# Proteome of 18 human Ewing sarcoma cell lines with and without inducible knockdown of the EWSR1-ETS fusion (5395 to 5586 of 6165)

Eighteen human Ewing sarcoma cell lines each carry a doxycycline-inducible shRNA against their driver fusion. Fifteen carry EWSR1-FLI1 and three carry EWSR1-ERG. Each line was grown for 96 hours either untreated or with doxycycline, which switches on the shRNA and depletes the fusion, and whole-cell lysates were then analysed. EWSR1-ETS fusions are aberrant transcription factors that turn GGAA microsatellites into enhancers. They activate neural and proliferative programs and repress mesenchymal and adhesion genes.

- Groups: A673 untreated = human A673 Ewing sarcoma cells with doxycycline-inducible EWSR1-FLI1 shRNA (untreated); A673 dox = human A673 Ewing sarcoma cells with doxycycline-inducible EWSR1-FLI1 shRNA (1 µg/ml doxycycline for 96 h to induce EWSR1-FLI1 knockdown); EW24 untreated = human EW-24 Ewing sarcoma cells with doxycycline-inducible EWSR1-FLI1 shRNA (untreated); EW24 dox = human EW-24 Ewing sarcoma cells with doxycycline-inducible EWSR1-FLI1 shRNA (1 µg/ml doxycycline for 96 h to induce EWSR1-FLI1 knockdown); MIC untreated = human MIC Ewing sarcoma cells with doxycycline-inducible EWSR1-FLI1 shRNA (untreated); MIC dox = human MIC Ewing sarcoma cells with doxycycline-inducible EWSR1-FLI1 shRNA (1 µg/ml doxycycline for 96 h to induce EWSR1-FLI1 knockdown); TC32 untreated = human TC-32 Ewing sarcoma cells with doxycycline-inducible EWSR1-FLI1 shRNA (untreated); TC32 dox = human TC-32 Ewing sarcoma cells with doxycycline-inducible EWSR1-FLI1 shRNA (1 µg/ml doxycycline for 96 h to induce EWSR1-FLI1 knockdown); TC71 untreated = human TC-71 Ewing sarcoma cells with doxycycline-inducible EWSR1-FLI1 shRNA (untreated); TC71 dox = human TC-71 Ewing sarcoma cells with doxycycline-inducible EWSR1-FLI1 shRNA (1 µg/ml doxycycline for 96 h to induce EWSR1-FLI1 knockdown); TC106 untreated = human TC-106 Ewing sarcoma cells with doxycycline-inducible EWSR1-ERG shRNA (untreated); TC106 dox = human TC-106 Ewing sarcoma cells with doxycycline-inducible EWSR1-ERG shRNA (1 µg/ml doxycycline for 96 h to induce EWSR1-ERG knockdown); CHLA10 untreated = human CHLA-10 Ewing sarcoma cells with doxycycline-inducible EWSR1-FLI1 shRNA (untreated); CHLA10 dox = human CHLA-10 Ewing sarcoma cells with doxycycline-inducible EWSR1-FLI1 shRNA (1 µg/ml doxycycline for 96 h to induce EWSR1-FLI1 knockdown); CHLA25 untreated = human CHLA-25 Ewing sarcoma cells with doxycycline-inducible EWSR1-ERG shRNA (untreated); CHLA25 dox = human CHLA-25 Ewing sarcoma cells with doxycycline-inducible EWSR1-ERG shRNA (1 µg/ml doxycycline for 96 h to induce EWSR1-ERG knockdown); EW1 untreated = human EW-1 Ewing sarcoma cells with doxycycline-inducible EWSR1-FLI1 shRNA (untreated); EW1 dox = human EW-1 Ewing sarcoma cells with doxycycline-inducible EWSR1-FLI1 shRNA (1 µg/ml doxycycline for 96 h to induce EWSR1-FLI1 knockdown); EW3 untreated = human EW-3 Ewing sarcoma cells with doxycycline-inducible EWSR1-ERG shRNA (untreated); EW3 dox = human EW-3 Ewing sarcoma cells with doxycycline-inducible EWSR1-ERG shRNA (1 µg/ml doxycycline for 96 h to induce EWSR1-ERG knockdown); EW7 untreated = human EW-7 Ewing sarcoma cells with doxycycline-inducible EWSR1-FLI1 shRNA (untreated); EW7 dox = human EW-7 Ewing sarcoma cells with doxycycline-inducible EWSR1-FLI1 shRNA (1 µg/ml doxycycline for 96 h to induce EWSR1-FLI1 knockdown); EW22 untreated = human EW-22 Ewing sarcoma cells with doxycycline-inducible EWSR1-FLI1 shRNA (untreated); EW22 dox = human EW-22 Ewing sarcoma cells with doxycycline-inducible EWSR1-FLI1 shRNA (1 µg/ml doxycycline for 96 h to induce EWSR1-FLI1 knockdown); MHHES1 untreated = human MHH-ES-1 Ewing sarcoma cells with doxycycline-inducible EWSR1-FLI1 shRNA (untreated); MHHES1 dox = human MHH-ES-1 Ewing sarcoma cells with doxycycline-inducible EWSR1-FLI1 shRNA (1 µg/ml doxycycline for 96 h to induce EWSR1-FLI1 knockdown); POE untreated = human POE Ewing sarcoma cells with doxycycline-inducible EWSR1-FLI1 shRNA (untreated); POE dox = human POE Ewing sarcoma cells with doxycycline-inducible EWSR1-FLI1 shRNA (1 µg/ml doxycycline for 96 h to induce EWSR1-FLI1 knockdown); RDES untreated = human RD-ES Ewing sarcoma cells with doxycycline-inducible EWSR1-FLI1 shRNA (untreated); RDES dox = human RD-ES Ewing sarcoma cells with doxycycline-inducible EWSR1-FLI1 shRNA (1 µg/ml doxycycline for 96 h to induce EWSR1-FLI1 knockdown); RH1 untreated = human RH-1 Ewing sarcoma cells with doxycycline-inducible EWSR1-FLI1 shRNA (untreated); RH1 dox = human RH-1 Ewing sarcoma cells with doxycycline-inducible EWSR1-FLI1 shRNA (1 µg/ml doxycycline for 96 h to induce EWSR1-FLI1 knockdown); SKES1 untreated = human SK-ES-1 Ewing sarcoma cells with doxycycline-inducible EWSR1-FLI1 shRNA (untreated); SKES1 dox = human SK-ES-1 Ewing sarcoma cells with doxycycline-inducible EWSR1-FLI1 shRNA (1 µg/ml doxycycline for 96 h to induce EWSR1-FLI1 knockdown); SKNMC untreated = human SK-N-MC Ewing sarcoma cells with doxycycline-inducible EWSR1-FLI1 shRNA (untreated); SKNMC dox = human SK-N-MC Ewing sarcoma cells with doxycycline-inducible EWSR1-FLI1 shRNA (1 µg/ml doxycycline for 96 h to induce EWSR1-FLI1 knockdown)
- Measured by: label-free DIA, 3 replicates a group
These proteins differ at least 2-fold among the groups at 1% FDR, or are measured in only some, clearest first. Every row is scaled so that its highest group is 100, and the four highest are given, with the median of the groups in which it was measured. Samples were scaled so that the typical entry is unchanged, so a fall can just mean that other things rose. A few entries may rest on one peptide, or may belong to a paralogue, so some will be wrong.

- NLN; TC106 dox (100), EW7 untreated (91), EW1 untreated (85), EW1 dox (80), median of 36 (45)
- CHD6; EW3 dox (100), EW3 untreated (99), EW7 dox (97), EW7 untreated (90), median of 36 (71)
- SUCO; TC71 untreated (100), TC32 untreated (93), TC32 dox (87), TC71 dox (84), median of 34 (47)
- CAMK4; CHLA10 dox (100), CHLA10 untreated (59), EW3 dox (49), TC106 dox (45), median of 30 (23)
- PARP4; A673 dox (100), A673 untreated (87), CHLA10 untreated (30), EW7 dox (27), median of 6 (27)
- DTX3L; TC32 untreated (100), TC32 dox (93), MHHES1 dox (28), MHHES1 untreated (19), median of 6 (19)
- TRIM36; TC106 dox (100), TC106 untreated (98), EW7 untreated (24), EW7 dox (24)
- HGF; SKES1 dox (100), SKES1 untreated (65), MIC untreated (60), MIC dox (39), median of 6 (39)
- ARID1A; MIC untreated (100), TC71 dox (97), MIC dox (93), CHLA10 untreated (92), median of 36 (58)
- RABEP1; TC106 dox (100), MHHES1 dox (100), EW1 dox (98), CHLA25 dox (95), median of 34 (70)
- OXSM; SKES1 dox (100), EW22 dox (94), MIC dox (88), SKES1 untreated (85), median of 22 (51)
- KCTD7; SKNMC untreated (100), SKNMC dox (95), EW22 untreated (91), TC32 untreated (88), median of 14 (78)
- KHDRBS1; CHLA10 dox (100), SKNMC dox (97), CHLA10 untreated (84), RDES dox (78), median of 36 (60)
- SLC6A9; CHLA10 dox (100), EW7 dox (62), A673 dox (59), CHLA10 untreated (58), median of 26 (47)
- LENG9; TC32 dox (100), EW3 untreated (37), EW3 dox (32), TC32 untreated (32), median of 8 (15)
- SNRPA; SKES1 dox (100), CHLA25 untreated (100), EW1 dox (99), SKES1 untreated (98), median of 36 (76)
- PLEKHA1; EW3 dox (100), EW3 untreated (48), MHHES1 dox (47), MHHES1 untreated (17)
- UQCC3; TC32 untreated (100), TC32 dox (86), EW22 untreated (48), EW22 dox (35), median of 6 (35)
- RREB1; MHHES1 untreated (100), MHHES1 dox (67), MIC untreated (65), EW7 untreated (54), median of 16 (37)
- BPIFA2; POE dox (100), POE untreated (58), TC106 untreated (19), TC106 dox (3)
- NOL8; EW1 untreated (100), RDES dox (94), SKNMC dox (74), EW1 dox (71), median of 20 (41)
- AP3B2; CHLA25 dox (100), CHLA25 untreated (53), CHLA10 untreated (21), CHLA10 dox (17)
- POMGNT2; MIC untreated (100), MIC dox (76), CHLA10 untreated (61), CHLA10 dox (52), median of 8 (40)
- TMEM68; EW7 dox (100), EW7 untreated (93), MIC untreated (41), MIC dox (40), median of 6 (40)
- H3C1; EW7 untreated (100), MIC untreated (90), EW1 untreated (84), A673 untreated (79), median of 36 (51)
- PPP1R10; RDES dox (100), EW24 untreated (95), EW24 dox (90), EW1 dox (90), median of 36 (63)
- OARD1; SKNMC dox (100), TC71 untreated (99), CHLA25 untreated (96), RH1 untreated (94), median of 32 (63)
- MLLT1; CHLA10 untreated (100), CHLA10 dox (97), EW24 dox (92), EW24 untreated (82), median of 10 (64)
- ARL6IP6; CHLA10 untreated (100), A673 untreated (81), CHLA10 dox (75), A673 dox (67), median of 8 (48)
- UBE2L6; MHHES1 dox (100), EW1 untreated (40), EW1 dox (40), MHHES1 untreated (36), median of 8 (15)
- AGMAT; EW3 dox (100), CHLA10 dox (98), RDES dox (85), EW3 untreated (83), median of 10 (62)
- MYOM2; EW3 untreated (100), EW7 dox (98), EW3 dox (98), MIC untreated (95), median of 36 (71)
- AMPH; RH1 untreated (100), RH1 dox (91), CHLA10 dox (57), CHLA10 untreated (48), median of 6 (48)
- ARHGAP18; RDES dox (100), A673 dox (67), RDES untreated (52), A673 untreated (51), median of 10 (33)
- PHF20L1; TC71 untreated (100), EW3 dox (61), RDES untreated (61), EW7 untreated (56), median of 22 (34)
- ROBO1; CHLA10 dox (100), CHLA10 untreated (65), SKES1 dox (30), SKES1 untreated (20)
- NOP10; TC71 dox (100), MHHES1 dox (94), MHHES1 untreated (83), EW22 dox (77), median of 36 (57)
- GID4; CHLA10 dox (100), CHLA10 untreated (93), SKNMC untreated (86), EW3 dox (86), median of 32 (65)
- MTMR1; EW22 dox (100), EW22 untreated (88), SKNMC dox (69), SKNMC untreated (55), median of 18 (41)
- NAAA; EW1 dox (100), MIC dox (80), MIC untreated (71), TC32 dox (63), median of 10 (52)
- RGP1; A673 dox (100), A673 untreated (80), RDES dox (70), RDES untreated (48), median of 10 (29)
- MKRN2; A673 untreated (100), A673 dox (88), EW1 dox (82), EW1 untreated (78), median of 14 (64)
- RNF20; SKES1 untreated (100), SKES1 dox (98), SKNMC untreated (91), SKNMC dox (90), median of 36 (61)
- PPP3CC; CHLA10 untreated (100), CHLA10 dox (84), RDES dox (20), RDES untreated (15)
- EIF2B2; TC71 untreated (100), RDES untreated (97), A673 dox (93), A673 untreated (90), median of 36 (56)
- SLAIN1; TC71 dox (100), TC71 untreated (100), CHLA25 untreated (93), CHLA25 dox (85), median of 16 (43)
- PRKD2; TC32 dox (100), TC32 untreated (65), EW22 untreated (36), EW22 dox (29), median of 6 (29)
- TCERG1; EW1 untreated (100), MIC untreated (100), RH1 untreated (98), RH1 dox (96), median of 36 (71)
- CLIP1; A673 dox (100), EW3 dox (93), EW3 untreated (87), EW24 untreated (84), median of 20 (61)
- FAM20B; TC32 untreated (100), TC32 dox (94), EW24 untreated (93), EW3 untreated (92), median of 32 (55)
- PAGR1; RH1 untreated (100), RH1 dox (94), SKNMC untreated (68), SKNMC dox (65), median of 6 (65)
- PRPF39; CHLA10 dox (100), CHLA10 untreated (84), SKES1 dox (65), SKES1 untreated (47), median of 10 (41)
- ZFYVE16; EW7 untreated (100), MHHES1 untreated (64), EW7 dox (63), EW1 untreated (62), median of 26 (38)
- GPX3; TC106 dox (100), CHLA25 untreated (53), TC106 untreated (50), SKES1 dox (43), median of 8 (40)
- HPCA; CHLA25 dox (100), EW3 dox (77), CHLA25 untreated (26), EW3 untreated (17)
- DYM; A673 untreated (100), A673 dox (92), SKNMC untreated (88), CHLA25 dox (59), median of 12 (55)
- SPACA9; A673 untreated (100), A673 dox (93), CHLA10 untreated (23), CHLA10 dox (23)
- WDR89; MIC untreated (100), EW3 untreated (90), EW3 dox (80), MIC dox (75), median of 14 (28)
- PTBP1; CHLA10 dox (100), CHLA10 untreated (88), EW7 untreated (83), EW3 untreated (79), median of 36 (68)
- POLR2H; POE untreated (100), POE dox (91), TC71 untreated (87), EW1 untreated (82), median of 36 (57)
- TRIM67; CHLA10 untreated (100), CHLA10 dox (12)
- CASP10; EW7 untreated (100), EW7 dox (75), TC106 dox (36), TC106 untreated (20), median of 6 (20)
- H4C1; MIC untreated (100), TC71 untreated (92), EW7 untreated (87), MHHES1 untreated (87), median of 36 (52)
- BLOC1S3; CHLA10 untreated (100), CHLA10 dox (99), EW3 dox (20), EW3 untreated (19)
- RCOR3; MHHES1 untreated (100), MHHES1 dox (97), RDES dox (37), RDES untreated (21)
- EPG5; RDES dox (100), RDES untreated (67), TC32 dox (52), TC32 untreated (50), median of 12 (37)
- ANKRD13A; CHLA10 untreated (100), SKES1 untreated (47), SKES1 dox (47), CHLA10 dox (45), median of 8 (23)
- CFLAR; EW7 dox (100), SKNMC dox (82), SKNMC untreated (77), TC106 untreated (69), median of 14 (56)
- TPPP3; CHLA10 untreated (100), CHLA10 dox (97), RH1 dox (14), RH1 untreated (14)
- WDR83; RH1 untreated (100), SKNMC untreated (82), RH1 dox (81), SKNMC dox (63), median of 8 (43)
- SORBS1; SKNMC dox (100), SKNMC untreated (78), POE untreated (49), POE dox (45), median of 12 (35)
- NEDD4L; RH1 untreated (100), TC71 untreated (97), RDES untreated (95), TC32 untreated (94), median of 36 (75)
- SYDE1; CHLA10 dox (100), RDES dox (82), CHLA10 untreated (56), POE untreated (22), median of 10 (13)
- CCDC28A; TC32 untreated (100), RH1 dox (99), RH1 untreated (90), SKNMC untreated (81), median of 34 (56)
- DPYSL5; MIC untreated (100), TC71 untreated (84), CHLA25 untreated (84), TC106 dox (81), median of 36 (49)
- MPP1; SKES1 untreated (100), SKES1 dox (98), A673 untreated (90), EW7 dox (89), median of 20 (69)
- ZIC2; TC71 dox (100), TC106 dox (80), TC106 untreated (70), EW1 dox (61), median of 10 (41)
- KHDC4; SKNMC untreated (100), SKNMC dox (89), TC71 dox (75), EW7 dox (74), median of 22 (50)
- PARD3; EW24 untreated (100), A673 untreated (95), EW24 dox (88), CHLA25 untreated (87), median of 34 (71)
- ERCC5; TC32 untreated (100), RDES dox (92), TC71 untreated (89), SKNMC dox (86), median of 20 (55)
- MFN1; RH1 untreated (100), MIC untreated (93), RH1 dox (92), MIC dox (81), median of 24 (67)
- HAUS7; SKES1 untreated (100), EW24 untreated (56), SKES1 dox (54), EW24 dox (51), median of 6 (51)
- RAB43; MIC dox (100), RDES untreated (100), A673 dox (95), EW3 dox (93), median of 26 (72)
- GTF2IRD1; TC32 dox (100), MIC untreated (99), TC71 untreated (93), TC32 untreated (85), median of 36 (64)
- TMEM209; EW1 untreated (100), TC71 dox (99), TC71 untreated (98), EW1 dox (89), median of 22 (56)
- UPF2; CHLA25 untreated (100), CHLA25 dox (100), POE dox (62), TC71 untreated (58), median of 36 (41)
- UAP1L1; TC106 dox (100), CHLA25 dox (95), EW7 untreated (95), TC106 untreated (91), median of 36 (58)
- GDAP2; EW22 dox (100), EW22 untreated (78), EW3 dox (71), MIC untreated (56), median of 10 (48)
- BTNL9; EW7 dox (100), EW3 dox (90), RH1 dox (83), A673 dox (77), median of 10 (67)
- ARG2; CHLA25 dox (100), CHLA25 untreated (99), RDES untreated (76), MIC dox (75), median of 10 (67)
- CKAP2L; RH1 untreated (100), RH1 dox (78), A673 untreated (28), A673 dox (14)
- CPSF3; POE dox (100), MIC dox (99), POE untreated (91), A673 untreated (75), median of 36 (56)
- GCC2; CHLA25 dox (100), EW22 dox (91), CHLA10 dox (88), TC106 dox (86), median of 32 (57)
- POLR2K; RDES untreated (100), POE dox (91), TC32 untreated (88), RH1 dox (87), median of 34 (54)
- LPCAT2; A673 dox (100), EW7 untreated (92), RDES dox (84), EW7 dox (78), median of 16 (33)
- CHM; A673 untreated (100), EW22 untreated (87), A673 dox (76), CHLA25 untreated (68), median of 10 (67)
- HCFC1; CHLA25 untreated (100), CHLA25 dox (98), EW7 untreated (98), MIC untreated (96), median of 36 (71)
- RPS28; TC71 dox (100), TC32 untreated (86), TC106 untreated (80), SKES1 untreated (76), median of 36 (46)
- ST7; POE dox (100), RH1 untreated (85), POE untreated (78), RDES dox (72), median of 10 (65)
- ADCK2; TC106 untreated (100), TC106 dox (99), EW22 untreated (96), EW1 untreated (94), median of 36 (73)
- PPM1L; POE dox (100), POE untreated (90), EW1 dox (39), EW1 untreated (25)
- PSMB9; TC32 dox (100), TC32 untreated (78), MHHES1 dox (63), MHHES1 untreated (21)
- SMTN; RDES untreated (100), RDES dox (94), MHHES1 dox (73), TC32 untreated (71), median of 10 (59)
- MED17; EW22 untreated (100), SKES1 dox (96), EW22 dox (93), SKES1 untreated (93), median of 6 (93)
- CLMN; EW22 dox (100), CHLA25 untreated (97), EW22 untreated (94), CHLA25 dox (90), median of 20 (56)
- AVEN; EW1 dox (100), EW1 untreated (97), EW3 dox (56), EW3 untreated (49), median of 6 (49)
- WDR36; MIC untreated (100), RDES untreated (90), TC106 untreated (88), TC106 dox (86), median of 36 (62)
- MAN1A1; A673 untreated (100), A673 dox (96), RH1 untreated (86), RH1 dox (80), median of 6 (80)
- YWHAG; CHLA10 untreated (100), CHLA10 dox (99), SKNMC untreated (98), SKNMC dox (93), median of 36 (60)
- GLYATL1; TC32 dox (100), TC32 untreated (88), CHLA10 untreated (62), CHLA10 dox (46), median of 6 (46)
- TTC39C; EW24 untreated (100), EW24 dox (95), EW22 untreated (49), CHLA25 dox (48), median of 8 (39)
- TSC1; POE untreated (100), POE dox (59), MHHES1 dox (52), MHHES1 untreated (23)
- USP3; TC106 dox (100), EW22 untreated (66), A673 untreated (61), A673 dox (60), median of 12 (48)
- FBN1; A673 dox (100), A673 untreated (83), MIC dox (80), EW22 untreated (79), median of 22 (52)
- SNRPF; MHHES1 untreated (100), TC106 dox (99), POE dox (84), TC71 untreated (82), median of 36 (65)
- POU2F1; TC71 dox (100), CHLA10 untreated (86), CHLA10 dox (84), TC71 untreated (63), median of 20 (48)
- NUP58; CHLA10 untreated (100), SKNMC untreated (79), CHLA10 dox (66), EW7 untreated (62), median of 32 (45)
- FAU; TC71 untreated (100), RH1 untreated (86), EW1 dox (86), RH1 dox (84), median of 36 (72)
- GULP1; RDES dox (100), A673 dox (62), RDES untreated (19), A673 untreated (10)
- ULK3; TC106 untreated (100), TC106 dox (92), SKNMC dox (41), SKNMC untreated (40), median of 6 (40)
- REM1; EW3 untreated (100), EW3 dox (95), SKES1 dox (90), SKES1 untreated (89), median of 22 (72)
- SLC43A2; EW1 untreated (100), CHLA25 untreated (95), CHLA25 dox (92), EW1 dox (91), median of 36 (67)
- SZRD1; SKES1 dox (100), SKES1 untreated (99), CHLA10 dox (57), CHLA10 untreated (55), median of 6 (55)
- PEX19; CHLA10 untreated (100), CHLA10 dox (94), EW7 dox (38), EW3 untreated (27), median of 6 (27)
- SYT6; POE dox (100), POE untreated (85), A673 untreated (79), CHLA10 untreated (71), median of 6 (71)
- C16orf89; TC71 dox (100), TC71 untreated (5)
- C3orf38; A673 untreated (100), A673 dox (91), MHHES1 dox (90), MHHES1 untreated (84), median of 10 (72)
- MTMR14; POE dox (100), EW3 dox (84), SKNMC dox (64), EW3 untreated (63), median of 10 (48)
- SLC2A13; EW7 dox (100), SKES1 untreated (65), CHLA10 untreated (64), CHLA10 dox (62), median of 12 (45)
- PPL; EW3 dox (100), EW3 untreated (78), EW24 untreated (61), EW24 dox (60), median of 10 (56)
- PLA2G15; CHLA10 dox (100), CHLA10 untreated (75), A673 dox (50), RDES dox (47), median of 6 (47)
- SRCAP; MIC untreated (100), RDES dox (90), POE untreated (89), TC71 dox (88), median of 36 (66)
- CLYBL; TC71 dox (100), TC71 untreated (68), SKES1 dox (29), SKES1 untreated (22)
- FAM111B; EW3 dox (100), MHHES1 untreated (88), TC32 untreated (81), TC32 dox (73), median of 14 (60)
- DHX16; CHLA10 untreated (100), CHLA10 dox (97), EW3 untreated (95), SKES1 dox (94), median of 36 (77)
- UHRF2; SKES1 untreated (100), RDES dox (93), SKES1 dox (77), RDES untreated (72), median of 8 (58)
- WWP2; RH1 untreated (100), RH1 dox (92), TC32 dox (75), RDES dox (72), median of 24 (36)
- HIP1R; EW3 untreated (100), A673 dox (99), EW3 dox (96), EW22 untreated (93), median of 32 (70)
- SSBP4; RH1 dox (100), RH1 untreated (81), CHLA10 dox (66), CHLA10 untreated (63), median of 8 (46)
- SHC1; RDES dox (100), EW24 dox (98), EW24 untreated (88), RDES untreated (85), median of 36 (68)
- CRYZL1; CHLA10 dox (100), EW3 dox (88), CHLA10 untreated (86), MIC dox (82), median of 34 (61)
- NUMA1; CHLA10 dox (100), MHHES1 untreated (99), SKNMC dox (96), MHHES1 dox (92), median of 36 (65)
- OGDHL; TC71 untreated (100), TC71 dox (17)
- PCOLCE2; EW1 dox (100), TC106 untreated (95), CHLA25 dox (87), TC106 dox (82), median of 36 (63)
- POLA2; SKNMC untreated (100), MHHES1 dox (79), SKNMC dox (78), RH1 untreated (69), median of 36 (43)
- SCCPDH; EW7 untreated (100), MIC untreated (96), TC71 untreated (83), MHHES1 untreated (83), median of 36 (60)
- RRP1; TC71 untreated (100), TC71 dox (95), MIC dox (89), EW1 dox (86), median of 36 (66)
- TMEM120A; RH1 untreated (100), RH1 dox (99), SKES1 untreated (31), SKES1 dox (26)
- HELZ; CHLA25 untreated (100), TC71 untreated (81), CHLA25 dox (75), TC71 dox (69), median of 6 (69)
- SPRY4; RDES dox (100), RDES untreated (17)
- SKP1; CHLA25 untreated (100), TC106 untreated (95), TC106 dox (93), TC32 untreated (84), median of 36 (63)
- RHBDD2; SKES1 dox (100), SKES1 untreated (92), EW22 dox (29), EW22 untreated (27)
- DGCR8; CHLA10 dox (100), CHLA10 untreated (96), POE untreated (92), POE dox (90), median of 12 (74)
- PIEZO1; SKNMC untreated (100), SKNMC dox (94), EW22 dox (73), A673 dox (61), median of 10 (55)
- FOXJ3; CHLA10 dox (100), CHLA10 untreated (92), EW24 dox (84), EW24 untreated (75), median of 16 (47)
- EPB41L2; POE dox (100), EW3 dox (91), CHLA10 untreated (88), A673 dox (85), median of 36 (60)
- OMA1; MHHES1 untreated (100), MHHES1 dox (86), A673 untreated (83), A673 dox (74), median of 8 (60)
- CCNY; TC71 dox (100), TC71 untreated (97), EW22 untreated (95), RDES untreated (92), median of 32 (68)
- SFTPC; TC32 dox (100), EW3 dox (92), TC32 untreated (83), EW7 dox (65), median of 16 (45)
- TAF6L; MHHES1 dox (100), TC32 dox (87), TC32 untreated (81), EW22 untreated (69), median of 20 (51)
- NLGN4X; CHLA10 untreated (100), MIC untreated (70), CHLA10 dox (70), EW22 untreated (47), median of 12 (34)
- PI15; MHHES1 dox (100), POE dox (52), MHHES1 untreated (21), POE untreated (14)
- DGUOK; CHLA10 untreated (100), CHLA10 dox (79), EW3 dox (33), EW3 untreated (20)
- SLFN5; EW1 dox (100), EW1 untreated (98), EW22 dox (88), SKNMC dox (87), median of 36 (43)
- GBF1; EW7 untreated (100), RH1 dox (98), RH1 untreated (95), RDES dox (94), median of 36 (62)
- TRPM4; A673 dox (100), A673 untreated (81), EW22 dox (39), EW22 untreated (37), median of 6 (37)
- IFI35; MHHES1 dox (100), TC32 dox (93), EW7 dox (90), TC32 untreated (90), median of 8 (86)
- BCS1L; A673 untreated (100), A673 dox (88), RDES untreated (65), EW22 untreated (46), median of 36 (23)
- CBX6; A673 dox (100), A673 untreated (81), EW22 dox (70), EW22 untreated (54), median of 8 (18)
- CETN2; CHLA25 untreated (100), CHLA25 dox (86), RH1 dox (68), RH1 untreated (64), median of 30 (43)
- PPP1R11; EW3 dox (100), EW3 untreated (87), CHLA10 dox (86), CHLA10 untreated (78), median of 12 (57)
- ANKHD1; TC106 dox (100), TC106 untreated (91), CHLA10 untreated (90), EW1 untreated (85), median of 36 (72)
- ITGA6; TC106 dox (100), EW24 untreated (76), CHLA25 dox (76), TC106 untreated (75), median of 32 (53)
- RBKS; TC106 untreated (100), TC106 dox (95), EW1 dox (74), SKES1 dox (69), median of 10 (43)
- ITGA2B; RDES untreated (100), TC32 dox (93), RDES dox (66), TC32 untreated (62), median of 8 (46)
- HOOK3; EW7 untreated (100), MIC untreated (91), CHLA10 untreated (90), EW7 dox (88), median of 36 (62)
- PDZD8; CHLA25 dox (100), CHLA25 untreated (91), EW3 dox (67), EW3 untreated (57), median of 6 (57)
- ZSWIM9; A673 untreated (100), A673 dox (95), CHLA10 untreated (25), CHLA10 dox (21)
- GALNT1; EW3 untreated (100), EW22 dox (86), A673 untreated (80), CHLA10 dox (79), median of 24 (61)
- POSTN; EW7 dox (100), A673 dox (87), A673 untreated (78), TC71 dox (72), median of 10 (43)
- TTF1; TC71 untreated (100), TC71 dox (63), EW1 untreated (30), EW1 dox (22)
- STX8; EW7 untreated (100), EW7 dox (100), SKNMC untreated (88), MIC dox (86), median of 36 (68)
- MRPS15; TC71 dox (100), TC71 untreated (90), MIC untreated (79), SKES1 dox (77), median of 36 (63)
- SMARCA5; EW1 untreated (100), TC71 untreated (99), SKNMC dox (94), EW24 dox (91), median of 36 (65)
- RBM14; MIC untreated (100), MIC dox (95), TC71 dox (94), TC32 dox (92), median of 36 (72)
- GPAA1; A673 untreated (100), EW24 dox (99), A673 dox (90), SKES1 dox (83), median of 14 (77)
- SEMA3A; TC71 dox (100), RDES dox (97), CHLA10 dox (71), A673 dox (56), median of 10 (39)
- NHP2; CHLA10 untreated (100), MHHES1 dox (96), MHHES1 untreated (92), CHLA10 dox (90), median of 36 (71)
- TOM1L1; MHHES1 untreated (100), MHHES1 dox (75), TC71 untreated (72), SKES1 untreated (72), median of 12 (58)
- HABP4; TC32 dox (100), TC32 untreated (91), EW22 dox (59), EW22 untreated (47), median of 6 (47)
- ITGA2; RDES dox (100), RDES untreated (99), POE dox (88), POE untreated (83), median of 14 (57)
- MCL1; SKES1 untreated (100), SKES1 dox (97), EW1 dox (92), EW1 untreated (84), median of 8 (61)